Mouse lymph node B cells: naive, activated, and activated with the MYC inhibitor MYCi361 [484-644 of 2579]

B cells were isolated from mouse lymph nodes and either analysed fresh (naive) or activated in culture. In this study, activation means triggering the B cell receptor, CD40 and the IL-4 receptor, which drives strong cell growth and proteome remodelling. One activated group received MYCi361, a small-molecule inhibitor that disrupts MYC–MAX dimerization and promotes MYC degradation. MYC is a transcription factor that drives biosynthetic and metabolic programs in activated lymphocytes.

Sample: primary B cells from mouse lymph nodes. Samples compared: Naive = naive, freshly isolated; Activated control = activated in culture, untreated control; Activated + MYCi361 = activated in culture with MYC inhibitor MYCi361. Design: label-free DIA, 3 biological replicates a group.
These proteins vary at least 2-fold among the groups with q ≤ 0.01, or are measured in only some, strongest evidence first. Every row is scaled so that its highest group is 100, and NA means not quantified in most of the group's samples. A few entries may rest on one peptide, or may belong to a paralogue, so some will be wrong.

Gene,Accession,Naive,Activated control,Activated + MYCi361
Tlr9,Q9EQU3,100,25,26
Eef2kmt,Q3UZW7,9,71,100
Fbxo11,Q7TPD1,14,100,51
Mecr,Q9DCS3,100,28,26
Fcsk,Q7TMC8,100,20,32
Rassf5,Q5EBH1,100,24,37
Tmem128,Q9CZB9,12,100,17
Cdyl2,Q9D5D8,100,20,24
Syk,P48025,100,22,37
Mrpl17,Q9D8P4,22,100,46
Aldh3b1,Q80VQ0,100,18,39
Atp6v1f,Q9D1K2,22,100,86
Tomm22,Q9CPQ3,14,100,55
Gbp2,Q9Z0E6,100,22,30
Fxr1,Q61584,29,100,90
Eif4ebp2,P70445,17,90,100
Rps3,P62908,25,100,61
Pcyox1,Q9CQF9,100,20,34
Rpl23a,P62751,25,100,68
Lrrk2,Q5S006,100,23,38
Ftl1,P29391,27,60,100
Acot7,Q91V12,20,100,60
Nol8,Q3UHX0,24,100,70
Tdrd7,Q8K1H1,100,11,19
Cad,B2RQC6,24,100,67
Irs2,P81122,NA,17,100
Eif3b,Q8JZQ9,29,100,75
Hmgn1,P18608,100,30,25
Khnyn,Q80U38,100,22,39
Impdh1,P50096,27,98,100
Nr2c2,P49117,100,21,41
Arhgap26,Q6ZQ82,100,23,34
Pdlim7,Q3TJD7,100,24,29
Wdr7,Q920I9,100,22,29
Zfp292,Q9Z2U2,100,13,24
Rabif,Q91X96,100,24,35
Rigi,Q6Q899,100,24,47
Stard4,Q99JV5,11,100,60
Wdr3,Q8BHB4,25,100,88
Pld3,O35405,17,100,83
Xaf1,Q5NBU8,100,21,25
Serpinb6,Q60854,100,15,39
Arfip2,Q8K221,17,100,83
Myadm,O35682,100,21,46
Cep250,Q60952,100,21,35
Zfyve1,Q810J8,100,29,19
Isg20,Q9JL16,100,13,30
Fbxl20,Q9CZV8,100,21,47
Psd4,Q8BLR5,100,26,37
E2f4,Q8R0K9,19,100,52
Slc31a1,Q8K211,21,100,81
Setdb2,Q8C267,100,22,38
Fcmr,A1KXC4,100,17,59
Timm21,Q8CCM6,17,100,97
Polr1b,P70700,23,100,65
Znf598,Q80YR4,15,100,77
Ezh2,Q61188,21,100,65
Amfr,Q9R049,24,100,71
Atp2c1,Q80XR2,100,47,15
Rpsa,P14206,26,100,63
Myo1f,P70248,100,14,40
Tmsb10,Q6ZWY8,18,77,100
Rpl15,Q9CZM2,24,100,64
Polr3h,Q9D2C6,19,100,40
Gvin1,Q80SU7,100,22,33
Rps9,Q6ZWN5,23,100,57
Pes1,Q9EQ61,26,100,74
Tspo,P50637,15,54,100
Ly86,O88188,100,23,39
Txnip,Q8BG60,100,34,13
Tpst1,O70281,100,26,13
Prkd2,Q8BZ03,100,31,30
Nampt,Q99KQ4,26,100,81
Bid,P70444,20,100,83
Traf3ip2,Q8N7N6,100,17,16
Abcc1,O35379,12,100,19
Smad3,Q8BUN5,10,77,100
Gmfg,Q9ERL7,100,22,34
Ampd2,Q9DBT5,26,100,71
Traf5,P70191,100,20,26
Gatad1,Q920S3,100,15,23
Znf746,Q3U133,100,13,17
Cbx4,O55187,14,51,100
Nufip2,Q5F2E7,21,100,47
Zfp36l1,P23950,20,100,81
Rasgrp3,Q6NZH9,100,57,9
Tmt1a,Q1XG79,100,17,60
Coa5,Q99M07,18,100,34
Utp6,Q8VCY6,28,100,72
Zfand5,O88878,21,100,94
Kynu,Q9CXF0,100,28,51
Iars1,Q8BU30,27,100,91
Canx,P35564,28,100,79
Sh3bp5,Q9Z131,100,16,10
Pyhin1,Q8BV49,100,24,41
Fem1aa,Q9Z2G1,18,100,71
Dnajc10,Q9DC23,100,27,25
Lnpk,Q7TQ95,23,100,84
Rftn1,Q6A0D4,29,98,100
Eif4g1,Q6NZJ6,27,100,67
Rasa3,Q60790,100,23,32
Bop1,P97452,26,100,68
Cog6,Q8R3I3,100,22,23
Mcm2,P97310,21,100,38
Fhip2a,Q8CDM8,100,22,49
Slx9,P58468,25,100,61
Rps18,P62270,33,100,65
Pdap1,Q3UHX2,28,100,71
Aldh18a1,Q9Z110,29,84,100
Nsa2,Q9CR47,25,100,78
Tomm20,Q9DCC8,14,100,63
H1-0,P10922,100,20,36
Gfm1,Q8K0D5,27,100,76
Yars1,Q91WQ3,29,76,100
Oxr1,Q4KMM3,100,23,29
Pecam1,Q08481,100,21,49
Zfyve16,Q80U44,13,100,38
Ifrd2,Q9D8U0,27,97,100
Gpr183,Q3U6B2,23,100,95
Cd22,P35329,100,25,41
Irak3,Q8K4B2,100,22,48
Rnf115,Q9D0C1,23,100,82
Naga,Q9QWR8,100,17,45
Rps15a,P62245,29,100,71
Eif3i,Q9QZD9,29,100,75
Cd1d1,P11609,100,15,39
Mdm1,Q9D067,100,16,44
Mvd,Q99JF5,19,100,54
Map3k5,O35099,100,24,20
Lars1,Q8BMJ2,31,90,100
Zc3h10,Q8R205,24,84,100
Ecd,Q9CS74,22,100,84
Mafg,O54790,22,81,100
Usp48,Q3V0C5,100,20,19
Cfb,P04186,22,54,100
Bcl2l11,O54918,21,90,100
Rpl7a,P12970,30,100,68
Zfp62,Q8C827,100,10,28
Zcchc2,Q69ZB8,20,100,49
Ifi203,O35368,100,32,29
Polr1g,Q76KJ5,26,100,73
Ptpn18,Q61152,26,100,62
Dad1,P61804,19,100,78
Ddx27,Q921N6,26,100,63
Fanci,Q8K368,NA,100,9
Ddx21,Q9JIK5,28,100,72
Focad,A2AKG8,15,100,61
Shfl,Q8CAK3,10,26,100
Cyfip1,Q7TMB8,100,14,21
P01644,P01644,100,22,24
Zc3h12d,Q8BIY3,100,14,26
Hspa13,Q8BM72,22,100,85
Eif2s2,Q99L45,31,100,99
Msl1,Q6PDM1,100,13,25
Satb1,Q60611,28,62,100
Bms1,Q6PGF5,28,100,68
Mrpl50,Q8VDT9,25,100,69
Ighv1-69,A0A0G2JFS5,100,14,13
Ago1,Q8CJG1,100,29,53
Caprin1,Q60865,26,100,59
Tmem41b,Q8K1A5,26,100,95